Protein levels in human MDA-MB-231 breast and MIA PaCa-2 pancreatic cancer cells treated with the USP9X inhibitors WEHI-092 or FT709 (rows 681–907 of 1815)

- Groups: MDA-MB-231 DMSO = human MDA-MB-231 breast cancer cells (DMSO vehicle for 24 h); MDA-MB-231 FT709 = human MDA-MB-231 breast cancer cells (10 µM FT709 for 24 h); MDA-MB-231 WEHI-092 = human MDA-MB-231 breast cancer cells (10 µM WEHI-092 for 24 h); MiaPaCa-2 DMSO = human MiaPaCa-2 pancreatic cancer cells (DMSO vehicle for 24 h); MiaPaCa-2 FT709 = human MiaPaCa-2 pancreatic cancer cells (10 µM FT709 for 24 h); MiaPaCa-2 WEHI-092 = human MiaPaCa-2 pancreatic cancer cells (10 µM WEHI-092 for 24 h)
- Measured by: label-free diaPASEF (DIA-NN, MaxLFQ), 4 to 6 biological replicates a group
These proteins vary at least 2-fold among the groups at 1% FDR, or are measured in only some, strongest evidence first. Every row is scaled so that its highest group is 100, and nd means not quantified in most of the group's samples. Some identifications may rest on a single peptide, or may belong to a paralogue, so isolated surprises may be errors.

| gene name | accession | protein | MDA-MB-231 DMSO | MDA-MB-231 FT709 | MDA-MB-231 WEHI-092 | MiaPaCa-2 DMSO | MiaPaCa-2 FT709 | MiaPaCa-2 WEHI-092 |
| --- | --- | --- | --- | --- | --- | --- | --- | --- |
| CPT2 | P23786 | Carnitine O-palmitoyltransferase 2, mitochondrial | 41 | 44 | 45 | 97 | 97 | 100 |
| ALDH3B1/ALDH3B2/ALDH3A2 | P43353 | Aldehyde dehydrogenase family 3 member B1 | 42 | 29 | 34 | 100 | 85 | 86 |
| CTSB | P07858 | Cathepsin B | 51 | 47 | 49 | 100 | 90 | 93 |
| MAN2B1 | O00754 | Lysosomal alpha-mannosidase | 80 | 85 | 100 | 35 | 34 | 39 |
| RASA1 | P20936 | Ras GTPase-activating protein 1 | 100 | 100 | 88 | 52 | 48 | 46 |
| SUGP2 | Q8IX01 | SURP and G-patch domain-containing protein 2 | 47 | 53 | 51 | 93 | 95 | 100 |
| ANAPC7 | Q9UJX3 | Anaphase-promoting complex subunit 7 | 100 | 93 | 82 | 54 | 48 | 44 |
| INCENP | Q9NQS7 | Inner centromere protein | 91 | 90 | 100 | 29 | 27 | 33 |
| OSGEP | Q9NPF4 | tRNA N6-adenosine threonylcarbamoyltransferase | 97 | 99 | 100 | 42 | 41 | 42 |
| SLFN5 | Q08AF3 | Schlafen family member 5 | 23 | 36 | 32 | 90 | 100 | 93 |
| LYPLAL1 | Q5VWZ2 | Lysophospholipase-like protein 1 | 48 | 46 | 50 | 100 | 97 | 93 |
| PTGR1 | Q14914 | Prostaglandin reductase 1 | 51 | 51 | 46 | 100 | 90 | 90 |
| CIT | O14578 | Citron Rho-interacting kinase | 100 | 95 | 84 | 45 | 43 | 49 |
| NCAPG2 | Q86XI2 | Condensin-2 complex subunit G2 | 92 | 100 | 90 | 32 | 33 | 38 |
| GSTZ1 | O43708 | Maleylacetoacetate isomerase | 100 | 97 | 83 | 45 | 47 | 39 |
| SLC17A5 | Q9NRA2 | Sialin | 40 | 37 | 59 | 94 | 94 | 100 |
| UBE2D3/UBE2D2 | P61077 | Ubiquitin-conjugating enzyme E2 D3 | 100 | 86 | 86 | 54 | 43 | 45 |
| MBOAT7 | Q96N66 | Membrane-bound acylglycerophosphatidylinositol O-acyltransferase MBOAT7 | 86 | 89 | 100 | 46 | 46 | 54 |
| IDH1/IDH2 | O75874 | Isocitrate dehydrogenase [NADP] cytoplasmic | 41 | 43 | 43 | 97 | 100 | 84 |
| AK2 | P54819 | Adenylate kinase 2, mitochondrial | 48 | 52 | 55 | 91 | 97 | 100 |
| JAG1 | P78504 | Protein jagged-1 | 99 | 86 | 100 | 16 | 25 | nd |
| DCTD | P32321 | Deoxycytidylate deaminase | 100 | 96 | 83 | 47 | 45 | 38 |
| RBMS1/RBMS3 | P29558 | RNA-binding motif, single-stranded-interacting protein 1 | 98 | 100 | 89 | 51 | 41 | 33 |
| NCOA5 | Q9HCD5 | Nuclear receptor coactivator 5 | 97 | 100 | 85 | 50 | 48 | 43 |
| TCEA1 | P23193 | Transcription elongation factor A protein 1 | 49 | 52 | 54 | 100 | 97 | 97 |
| MDN1 | Q9NU22 | Midasin | 44 | 47 | 49 | 90 | 98 | 100 |
| SDF2L1 | Q9HCN8 | Stromal cell-derived factor 2-like protein 1 | 37 | 38 | 53 | 78 | 100 | 82 |
| UBE2E3/UBE2E2 | Q969T4 | Ubiquitin-conjugating enzyme E2 E3 | 100 | 99 | 92 | 52 | 43 | 30 |
| OARD1 | Q9Y530 | ADP-ribose glycohydrolase OARD1 | 100 | 81 | 68 | 43 | 35 | 36 |
| SLC7A5/SLC7A6 | Q01650 | Large neutral amino acids transporter small subunit 1 | 48 | 63 | 41 | 79 | 95 | 100 |
| STEAP3 | Q658P3 | Metalloreductase STEAP3 | 66 | 66 | 43 | 84 | 100 | 85 |
| ANKRD13A | Q8IZ07 | Ankyrin repeat domain-containing protein 13A | 100 | 98 | 94 | 34 | 36 | 35 |
| PDP1 | Q9P0J1 | [Pyruvate dehydrogenase [acetyl-transferring]]-phosphatase 1, mitochondrial | 100 | 99 | 98 | 27 | 31 | 24 |
| MYO18A | Q92614 | Unconventional myosin-XVIIIa | 51 | 53 | 48 | 100 | 91 | 88 |
| CASP8 | Q14790 | Caspase-8 | 36 | 35 | 36 | 100 | 99 | 88 |
| C11orf54 | Q9H0W9 | Ester hydrolase C11orf54 | 92 | 89 | 100 | 39 | 41 | 35 |
| ZFAND6 | Q6FIF0 | AN1-type zinc finger protein 6 | 100 | 94 | 94 | 35 | 41 | 40 |
| VBP1 | P61758 | Prefoldin subunit 3 | 100 | 94 | 88 | 48 | 48 | 41 |
| HDDC2 | Q7Z4H3 | 5'-deoxynucleotidase HDDC2 | 49 | 44 | 37 | 100 | 94 | 83 |
| NIFK | Q9BYG3 | MKI67 FHA domain-interacting nucleolar phosphoprotein | 48 | 53 | 55 | 78 | 89 | 100 |
| CHMP3 | Q9Y3E7 | Charged multivesicular body protein 3 | 100 | 73 | 63 | 48 | 31 | 32 |
| FLYWCH2 | Q96CP2 | FLYWCH family member 2 | 39 | 36 | 44 | 100 | 90 | 94 |
| URB2 | Q14146 | Unhealthy ribosome biogenesis protein 2 homolog | 46 | 53 | 52 | 90 | 97 | 100 |
| TMEM231 | Q9H6L2 | Transmembrane protein 231 | 25 | 24 | 26 | 100 | 85 | 86 |
| IARS2 | Q9NSE4 | Isoleucine--tRNA ligase, mitochondrial | 50 | 50 | 53 | 100 | 99 | 99 |
| CTPS2 | Q9NRF8 | CTP synthase 2 | 31 | 31 | 32 | 99 | 100 | 96 |
| GMPPB | Q9Y5P6 | Mannose-1-phosphate guanylyltransferase catalytic subunit beta | 100 | 97 | 97 | 47 | 51 | 45 |
| DCXR | Q7Z4W1 | L-xylulose reductase | 52 | 45 | 44 | 100 | 95 | 87 |
| MAP1S | Q66K74 | Microtubule-associated protein 1S | 100 | 91 | 87 | 47 | 48 | 47 |
| P3H2 | Q8IVL5 | Prolyl 3-hydroxylase 2 | 74 | 86 | 100 | 25 | 23 | nd |
| NSUN5 | Q96P11 | 28S rRNA (cytosine-C(5))-methyltransferase | 48 | 46 | 43 | 85 | 97 | 100 |
| SPAG7 | O75391 | Sperm-associated antigen 7 | 100 | 89 | 61 | 49 | 46 | 34 |
| KEAP1 | Q14145 | Kelch-like ECH-associated protein 1 | 100 | 97 | 69 | 41 | 45 | 41 |
| CRIPT | Q9P021 | Cysteine-rich PDZ-binding protein | 95 | 99 | 100 | 33 | 29 | 31 |
| THEM4 | Q5T1C6 | Acyl-coenzyme A thioesterase THEM4 | 38 | 43 | 36 | 100 | 99 | 98 |
| CD81 | P60033 | CD81 antigen | 94 | 94 | 100 | 32 | 38 | 45 |
| LGALS3 | P17931 | Galectin-3 | 49 | 46 | 46 | 100 | 94 | 80 |
| SRR | Q9GZT4 | Serine racemase | 29 | 34 | 36 | 100 | 91 | 98 |
| GK | P32189 | Glycerol kinase | 24 | 29 | 27 | 81 | 83 | 100 |
| PYGM | P11217 | Glycogen phosphorylase, muscle form | 33 | 23 | 28 | 100 | 94 | 73 |
| ATAD2 | Q6PL18 | ATPase family AAA domain-containing protein 2 | 99 | 89 | 100 | 22 | 24 | nd |
| LDAH | Q9H6V9 | Lipid droplet-associated hydrolase | 44 | 40 | 37 | 88 | 100 | 89 |
| FHL1 | Q13642 | Four and a half LIM domains protein 1 | 100 | 96 | 78 | 50 | 35 | 32 |
| ARRB2 | P32121 | Beta-arrestin-2 | 47 | 44 | 33 | 100 | 90 | 100 |
| COL8A1 | P27658 | Collagen alpha-1(VIII) chain | 79 | 87 | 100 | 14 | nd | nd |
| JUP/CTNNB1 | P14923 | Junction plakoglobin | 100 | 96 | 86 | 34 | 38 | 36 |
| TTC9C | Q8N5M4 | Tetratricopeptide repeat protein 9C | 100 | 86 | 100 | 40 | 35 | 37 |
| CEMIP2 | Q9UHN6 | Cell surface hyaluronidase CEMIP2 | 87 | 100 | 87 | 33 | 29 | 42 |
| LRRC8C | Q8TDW0 | Volume-regulated anion channel subunit LRRC8C | 95 | 100 | 97 | 25 | 33 | 29 |
| PDCL3 | Q9H2J4 | Phosducin-like protein 3 | 100 | 75 | 62 | 56 | 41 | 36 |
| DNAJB11 | Q9UBS4 | DnaJ homolog subfamily B member 11 | 49 | 50 | 57 | 82 | 96 | 100 |
| MARS2 | Q96GW9 | Methionine--tRNA ligase, mitochondrial | 39 | 41 | 46 | 93 | 100 | 98 |
| SPTLC2 | O15270 | Serine palmitoyltransferase 2 | 88 | 100 | 99 | 45 | 52 | 53 |
| UBAP2 | Q5T6F2 | Ubiquitin-associated protein 2 | 97 | 100 | 98 | 49 | 45 | 43 |
| NDUFAF2 | Q8N183 | NADH dehydrogenase [ubiquinone] 1 alpha subcomplex assembly factor 2 | 49 | 53 | 59 | 96 | 100 | 99 |
| ABCB10 | Q9NRK6 | ATP-binding cassette sub-family B member 10, mitochondrial | 47 | 45 | 47 | 94 | 99 | 100 |
| CASP6 | P55212 | Caspase-6 | 96 | 91 | 100 | 39 | 37 | 37 |
| PGRMC2 | O15173 | Membrane-associated progesterone receptor component 2 | 69 | 75 | 100 | 44 | 48 | 55 |
| UBE2E2 | Q96LR5 | Ubiquitin-conjugating enzyme E2 E2 | 58 | 60 | 100 | nd | 8 | nd |
| FAM111A | Q96PZ2 | Serine protease FAM111A | 92 | 100 | 76 | 16 | 20 | nd |
| TAP1 | Q03518 | Antigen peptide transporter 1 | 75 | 75 | 100 | 43 | 41 | 47 |
| TJP2 | Q9UDY2 | Tight junction protein 2 | 100 | 92 | 92 | 13 | 22 | nd |
| WLS | Q5T9L3 | Protein wntless homolog | 88 | 100 | 84 | 36 | 29 | 32 |
| ADPRS | Q9NX46 | ADP-ribosylhydrolase ARH3 | 100 | 98 | 90 | 48 | 48 | 45 |
| C1QBP | Q07021 | Complement component 1 Q subcomponent-binding protein, mitochondrial | 45 | 45 | 46 | 99 | 100 | 97 |
| GMPR/GMPR2 | P36959 | GMP reductase 1 | 100 | 100 | 97 | 43 | 39 | 42 |
| PAM16 | Q9Y3D7 | Mitochondrial import inner membrane translocase subunit TIM16 | 44 | 46 | 49 | 93 | 100 | 98 |
| ATG4B | Q9Y4P1 | Cysteine protease ATG4B | 41 | 42 | 49 | 100 | 92 | 98 |
| DDX51 | Q8N8A6 | ATP-dependent RNA helicase DDX51 | 47 | 46 | 51 | 92 | 97 | 100 |
| AJUBA | Q96IF1 | LIM domain-containing protein ajuba | 100 | 95 | 81 | 27 | 39 | 19 |
| GRAMD1C | Q8IYS0 | Protein Aster-C | 23 | 36 | 31 | 51 | 78 | 100 |
| ESD | P10768 | S-formylglutathione hydrolase | 53 | 56 | 49 | 100 | 97 | 88 |
| IVD | P26440 | Isovaleryl-CoA dehydrogenase, mitochondrial | 48 | 54 | 55 | 91 | 100 | 100 |
| PINX1 | Q96BK5 | PIN2/TERF1-interacting telomerase inhibitor 1 | 38 | 41 | 45 | 84 | 90 | 100 |
| CLNS1A | P54105 | Methylosome subunit pICln | 100 | 91 | 92 | 53 | 42 | 41 |
| CLIP2 | Q9UDT6 | CAP-Gly domain-containing linker protein 2 | 49 | 50 | 41 | 100 | 84 | 77 |
| CDC37 | Q16543 | Hsp90 co-chaperone Cdc37 | 78 | 80 | 100 | 53 | 50 | 54 |
| KIF1B/KIF1A | O60333 | Kinesin-like protein KIF1B | 34 | 34 | 35 | 96 | 100 | 90 |
| TK2 | O00142 | Thymidine kinase 2, mitochondrial | 41 | 41 | 39 | 89 | 100 | 89 |
| PDHX | O00330 | Pyruvate dehydrogenase protein X component, mitochondrial | 44 | 48 | 48 | 93 | 95 | 100 |
| HCCS | P53701 | Holocytochrome c-type synthase | 48 | 46 | 55 | 98 | 100 | 99 |
| SLC27A1 | Q6PCB7 | Long-chain fatty acid transport protein 1 | 74 | 75 | 100 | 44 | 41 | 37 |
| ACO1 | P21399 | Cytoplasmic aconitate hydratase | 96 | 100 | 99 | 51 | 49 | 51 |
| FHL3 | Q13643 | Four and a half LIM domains protein 3 | 81 | 82 | 100 | 31 | 28 | 32 |
| FKBP14 | Q9NWM8 | Peptidyl-prolyl cis-trans isomerase FKBP14 | 27 | 24 | 34 | 78 | 100 | 97 |
| TP53RK | Q96S44 | EKC/KEOPS complex subunit TP53RK | 93 | 96 | 100 | 41 | 47 | 48 |
| SHCBP1 | Q8NEM2 | SHC SH2 domain-binding protein 1 | 99 | 88 | 100 | 40 | 44 | 55 |
| NACC1 | Q96RE7 | Nucleus accumbens-associated protein 1 | 98 | 100 | 100 | 45 | 40 | 41 |
| TMED1 | Q13445 | Transmembrane emp24 domain-containing protein 1 | 96 | 100 | 79 | 45 | 45 | 45 |
| HELLS | Q9NRZ9 | Lymphoid-specific helicase | 97 | 100 | 97 | 29 | 32 | nd |
| CGGBP1 | Q9UFW8 | CGG triplet repeat-binding protein 1 | 92 | 100 | 86 | 46 | 46 | 41 |
| UHRF2 | Q96PU4 | E3 ubiquitin-protein ligase UHRF2 | 41 | 43 | 42 | 100 | 97 | 81 |
| L1CAM | P32004 | Neural cell adhesion molecule L1 | 100 | 95 | 66 | 45 | 44 | 39 |
| KIF22 | Q14807 | Kinesin-like protein KIF22 | 91 | 95 | 100 | 32 | 43 | 42 |
| QSOX1 | O00391 | Sulfhydryl oxidase 1 | 85 | 86 | 100 | 32 | 38 | 49 |
| NUBP1 | P53384 | Cytosolic Fe-S cluster assembly factor NUBP1 | 100 | 91 | 70 | 42 | 42 | 30 |
| VKORC1L1 | Q8N0U8 | Vitamin K epoxide reductase complex subunit 1-like protein 1 | 46 | 41 | 51 | 97 | 100 | 94 |
| FAF2 | Q96CS3 | FAS-associated factor 2 | 48 | 48 | 53 | 93 | 96 | 100 |
| SURF6 | O75683 | Surfeit locus protein 6 | 39 | 47 | 49 | 69 | 86 | 100 |
| PPP2R5E | Q16537 | Serine/threonine-protein phosphatase 2A 56 kDa regulatory subunit epsilon isoform | 97 | 99 | 100 | 49 | 47 | 41 |
| ATP5MJ | P56378 | ATP synthase F(0) complex subunit j, mitochondrial | 36 | 45 | 41 | 86 | 100 | 98 |
| BET1 | O15155 | BET1 homolog | 39 | 36 | 40 | 94 | 84 | 100 |
| TMEM30A | Q9NV96 | Cell cycle control protein 50A | 96 | 89 | 100 | 40 | 44 | 46 |
| ILK | Q13418 | Scaffold protein ILK | 100 | 89 | 84 | 50 | 49 | 45 |
| SH3BP4 | Q9P0V3 | SH3 domain-binding protein 4 | 97 | 100 | 84 | 35 | 30 | 38 |
| MAP2K1 | Q02750 | Dual specificity mitogen-activated protein kinase kinase 1 | 95 | 91 | 100 | 45 | 42 | 52 |
| FSAF1 | Q8NDD1 | 40S small subunit processome assembly factor 1 | 37 | 43 | 40 | 97 | 92 | 100 |
| TST | Q16762 | Thiosulfate sulfurtransferase | 51 | 53 | 45 | 100 | 95 | 91 |
| FKBP1A | P62942 | Peptidyl-prolyl cis-trans isomerase FKBP1A | 100 | 96 | 97 | 51 | 49 | 50 |
| MOB1B/MOB1A | Q7L9L4 | MOB kinase activator 1B | 100 | 85 | 80 | 55 | 42 | 39 |
| ARFIP1 | P53367 | Arfaptin-1 | 99 | 97 | 100 | 50 | 49 | 50 |
| CKAP2 | Q8WWK9 | Cytoskeleton-associated protein 2 | 100 | 96 | 94 | 33 | 35 | 42 |
| ITPK1 | Q13572 | Inositol-tetrakisphosphate 1-kinase | 97 | 81 | 100 | 39 | 38 | 31 |
| SMARCD2 | Q92925 | SWI/SNF-related matrix-associated actin-dependent regulator of chromatin subfamily D member 2 | 94 | 100 | 98 | 38 | 37 | 37 |
| HDHD3 | Q9BSH5 | Haloacid dehalogenase-like hydrolase domain-containing protein 3 | 42 | 45 | 43 | 95 | 92 | 100 |
| TBCB | Q99426 | Tubulin-folding cofactor B | 100 | 83 | 75 | 68 | 50 | 48 |
| DPYSL4 | O14531 | Dihydropyrimidinase-related protein 4 | 25 | 27 | 27 | 100 | nd | nd |
| BMI1/PCGF2 | P35226 | Polycomb complex protein BMI-1 | 100 | 94 | 99 | 44 | 46 | 40 |
| RDH13 | Q8NBN7 | Retinol dehydrogenase 13 | 37 | 45 | 49 | 89 | 92 | 100 |
| ADA | P00813 | Adenosine deaminase | 31 | 37 | 20 | 94 | 100 | 97 |
| EDF1 | O60869 | Endothelial differentiation-related factor 1 | 100 | 68 | 74 | 64 | 32 | 34 |
| GPATCH11 | Q8N954 | G patch domain-containing protein 11 | 85 | 86 | 100 | 47 | 41 | 47 |
| PTMS | P20962 | Parathymosin | 40 | 40 | 38 | 100 | 97 | 84 |
| PRKAR1A | P10644 | cAMP-dependent protein kinase type I-alpha regulatory subunit | 99 | 92 | 100 | 58 | 49 | 47 |
| TMEM70 | Q9BUB7 | Transmembrane protein 70, mitochondrial | 50 | 49 | 59 | 91 | 93 | 100 |
| MAP7D1 | Q3KQU3 | MAP7 domain-containing protein 1 | 100 | 90 | 88 | 51 | 41 | 42 |
| PARVB/PARVA | Q9HBI1 | Beta-parvin | 100 | 87 | 70 | 52 | 47 | 42 |
| DDX31 | Q9H8H2 | ATP-dependent DNA helicase DDX31 | 49 | 53 | 50 | 86 | 93 | 100 |
| SESN2 | P58004 | Sestrin-2 | 28 | 28 | 31 | 82 | 100 | 78 |
| TMTC3 | Q6ZXV5 | Protein O-mannosyl-transferase TMTC3 | 93 | 93 | 100 | 49 | 45 | 49 |
| PDAP1 | Q13442 | 28 kDa heat- and acid-stable phosphoprotein | 57 | 44 | 47 | 100 | 82 | 78 |
| FBXL20 | Q96IG2 | F-box/LRR-repeat protein 20 | 43 | 41 | 48 | 91 | 92 | 100 |
| NDUFAF3 | Q9BU61 | NADH dehydrogenase [ubiquinone] 1 alpha subcomplex assembly factor 3 | 49 | 48 | 45 | 88 | 100 | 87 |
| NUDT4 | Q9NZJ9 | Diphosphoinositol polyphosphate phosphohydrolase 2 | 96 | 98 | 100 | 36 | 35 | 36 |
| APAF1 | O14727 | Apoptotic protease-activating factor 1 | 99 | 100 | 99 | 37 | 45 | 50 |
| HACL1 | Q9UJ83 | 2-hydroxyacyl-CoA lyase 1 | 42 | 42 | 44 | 90 | 97 | 100 |
| TPT1 | P13693 | Translationally-controlled tumor protein | 100 | 89 | 84 | 56 | 48 | 47 |
| TLE3 | Q04726 | Transducin-like enhancer protein 3 | 93 | 100 | 81 | 37 | 38 | 33 |
| COQ8B | Q96D53 | Atypical kinase COQ8B, mitochondrial | 40 | nd | 24 | 100 | 99 | 94 |
| PTX3 | P26022 | Pentraxin-related protein PTX3 | 37 | 41 | 51 | 44 | 80 | 100 |
| KLC2 | Q9H0B6 | Kinesin light chain 2 | 100 | 100 | 94 | 55 | 54 | 49 |
| DNAJA1 | P31689 | DnaJ homolog subfamily A member 1 | 100 | 84 | 81 | 50 | 46 | 46 |
| HIP1R | O75146 | Huntingtin-interacting protein 1-related protein | 88 | 83 | 100 | 43 | 40 | 47 |
| ASAP2/ASAP1 | O43150 | Arf-GAP with SH3 domain, ANK repeat and PH domain-containing protein 2 | 93 | 100 | 81 | 53 | 41 | 36 |
| DNAJC3 | Q13217 | DnaJ homolog subfamily C member 3 | 50 | 53 | 51 | 80 | 100 | 88 |
| NKAP | Q8N5F7 | NF-kappa-B-activating protein | 44 | 46 | 48 | 82 | 93 | 100 |
| GCSH | P23434 | Glycine cleavage system H protein, mitochondrial | 39 | 35 | 36 | 100 | 96 | 82 |
| STX4 | Q12846 | Syntaxin-4 | 43 | 45 | 47 | 78 | 86 | 100 |
| NR2F1/NR2F2 | P10589 | COUP transcription factor 1 | 84 | 85 | 100 | 45 | 48 | 51 |
| TXNDC9 | O14530 | Thioredoxin domain-containing protein 9 | 100 | 69 | 80 | 64 | 41 | 49 |
| LYPLA2 | O95372 | Acyl-protein thioesterase 2 | 99 | 98 | 100 | 55 | 53 | 43 |
| MTRF1L | Q9UGC7 | Peptide chain release factor 1-like, mitochondrial | 25 | 28 | 33 | 82 | 100 | 95 |
| ARHGDIA | P52565 | Rho GDP-dissociation inhibitor 1 | 100 | 98 | 93 | 53 | 48 | 47 |
| SLC12A9 | Q9BXP2 | Solute carrier family 12 member 9 | 37 | 38 | 39 | 100 | 96 | 91 |
| H1-10 | Q92522 | Histone H1.10 | 49 | 49 | 48 | 84 | 87 | 100 |
| RACGAP1 | Q9H0H5 | Rac GTPase-activating protein 1 | 100 | 97 | 91 | 47 | 50 | 49 |
| VWA8 | A3KMH1 | von Willebrand factor A domain-containing protein 8 | 37 | 39 | 41 | 100 | 93 | 99 |
| SAMHD1 | Q9Y3Z3 | Deoxynucleoside triphosphate triphosphohydrolase SAMHD1 | 85 | 83 | 100 | 53 | 50 | 49 |
| PARVA | Q9NVD7 | Alpha-parvin | 100 | 95 | 74 | 56 | 51 | 47 |
| CTSZ | Q9UBR2 | Cathepsin Z | 100 | 94 | 92 | 45 | 43 | 43 |
| YWHAB | P31946 | 14-3-3 protein beta/alpha | 100 | 99 | 95 | 52 | 52 | 47 |
| IL18 | Q14116 | Interleukin-18 | 86 | 100 | 95 | 17 | nd | nd |
| PODN | Q7Z5L7 | Podocan | 31 | 32 | 24 | 75 | 99 | 100 |
| NOA1 | Q8NC60 | Nitric oxide-associated protein 1 | 86 | 90 | 100 | 35 | 37 | 47 |
| NDUFAF4 | Q9P032 | NADH dehydrogenase [ubiquinone] 1 alpha subcomplex assembly factor 4 | 47 | 48 | 44 | 93 | 100 | 91 |
| DAP | P51397 | Death-associated protein 1 | 100 | 99 | 95 | 32 | 42 | 37 |
| CETN3 | O15182 | Centrin-3 | 100 | 76 | 69 | 38 | 25 | 30 |
| RPA2 | P15927 | Replication protein A 32 kDa subunit | 100 | 94 | 92 | 50 | 47 | 49 |
| IFIT5 | Q13325 | Interferon-induced protein with tetratricopeptide repeats 5 | 84 | 85 | 100 | 49 | 53 | 54 |
| MAP3K20 | Q9NYL2 | Mitogen-activated protein kinase kinase kinase 20 | 100 | 88 | 85 | 47 | 38 | 46 |
| SFT2D3 | Q587I9 | Vesicle transport protein SFT2C | 37 | 49 | 40 | 100 | 87 | 79 |
| RAB11FIP5 | Q9BXF6 | Rab11 family-interacting protein 5 | 99 | 96 | 100 | 38 | 38 | 40 |
| GSPT2 | Q8IYD1 | Eukaryotic peptide chain release factor GTP-binding subunit ERF3B | 53 | 47 | 43 | 100 | 96 | 93 |
| TECR | Q9NZ01 | Very-long-chain enoyl-CoA reductase | 97 | 97 | 100 | 50 | 54 | 54 |
| OSBPL3 | Q9H4L5 | Oxysterol-binding protein-related protein 3 | 100 | 98 | 100 | 59 | 57 | 50 |
| PFDN4 | Q9NQP4 | Prefoldin subunit 4 | 100 | 81 | 82 | 31 | 34 | 29 |
| CPD | O75976 | Carboxypeptidase D | 97 | 100 | 99 | 49 | 49 | 48 |
| M6PR | P20645 | Cation-dependent mannose-6-phosphate receptor | 37 | 38 | 47 | 81 | 88 | 100 |
| PIEZO1 | Q92508 | Piezo-type mechanosensitive ion channel component 1 | 45 | 57 | 38 | 96 | 100 | 91 |
| UCKL1 | Q9NWZ5 | Uridine-cytidine kinase-like 1 | 100 | 94 | 94 | 43 | 40 | 49 |
| GALT | P07902 | Galactose-1-phosphate uridylyltransferase | 93 | 93 | 100 | 29 | 22 | nd |
| RASAL2 | Q9UJF2 | Ras GTPase-activating protein nGAP | 95 | 85 | 100 | 26 | 35 | 35 |
| SNAP29 | O95721 | Synaptosomal-associated protein 29 | 100 | 65 | 81 | 79 | 37 | 43 |
| DSCC1 | Q9BVC3 | Sister chromatid cohesion protein DCC1 | 91 | 100 | 81 | 31 | 23 | 37 |
| DNPH1 | O43598 | 5-hydroxymethyl-dUMP N-hydrolase | 51 | 48 | 38 | 100 | 91 | 74 |
| ACSL1 | P33121 | Long-chain-fatty-acid--CoA ligase 1 | 49 | 50 | 61 | 93 | 91 | 100 |
| HDAC2 | Q92769 | Histone deacetylase 2 | 94 | 97 | 100 | 50 | 49 | 50 |
| TPRKB | Q9Y3C4 | EKC/KEOPS complex subunit TPRKB | 100 | 93 | 84 | 37 | 30 | 37 |
| NME7 | Q9Y5B8 | Nucleoside diphosphate kinase homolog 7 | 82 | 82 | 100 | 28 | 32 | 29 |
| MRM3 | Q9HC36 | rRNA methyltransferase 3, mitochondrial | 46 | 44 | 51 | 96 | 96 | 100 |
| MVB12A | Q96EY5 | Multivesicular body subunit 12A | 100 | 95 | 92 | 45 | 42 | 44 |
| WDR81 | Q562E7 | WD repeat-containing protein 81 | 29 | 33 | 35 | 95 | 100 | 89 |
| IMP4 | Q96G21 | U3 small nucleolar ribonucleoprotein protein IMP4 | 47 | 52 | 57 | 82 | 87 | 100 |
| CLIC1 | O00299 | Chloride intracellular channel protein 1 | 94 | 98 | 100 | 48 | 47 | 50 |
| FUCA1 | P04066 | Tissue alpha-L-fucosidase | 92 | 96 | 100 | 35 | 25 | nd |
| DCBLD2 | Q96PD2 | Discoidin, CUB and LCCL domain-containing protein 2 | 91 | 100 | 94 | 21 | 27 | nd |
| OGFR | Q9NZT2 | Opioid growth factor receptor | 100 | 94 | 100 | 48 | 45 | 42 |
| MYL12B/MYL12A | O14950 | Myosin regulatory light chain 12B | 99 | 100 | 93 | 48 | 46 | 48 |
| PRAF2 | O60831 | PRA1 family protein 2 | 45 | 45 | 41 | 96 | 93 | 100 |
| MTARC2 | Q969Z3 | Mitochondrial amidoxime reducing component 2 | 42 | 47 | 44 | 95 | 100 | 100 |
| FAM107B | Q9H098 | Protein FAM107B | 97 | 100 | 95 | 18 | nd | nd |
| NR2F2 | P24468 | COUP transcription factor 2 | 83 | 86 | 100 | 38 | 47 | 50 |
| GTF3C1 | Q12789 | General transcription factor 3C polypeptide 1 | 45 | 45 | 45 | 93 | 98 | 100 |
| C1GALT1 | Q9NS00 | Glycoprotein-N-acetylgalactosamine 3-beta-galactosyltransferase 1 | 91 | 88 | 100 | 37 | 49 | 37 |
| ATPAF1 | Q5TC12 | ATP synthase mitochondrial F1 complex assembly factor 1 | 47 | 53 | 44 | 100 | 91 | 95 |
| STK38 | Q15208 | Serine/threonine-protein kinase 38 | 100 | 88 | 89 | 45 | 45 | 45 |
| NDUFA4 | O00483 | Cytochrome c oxidase subunit NDUFA4 | 100 | 87 | 80 | 59 | 52 | 41 |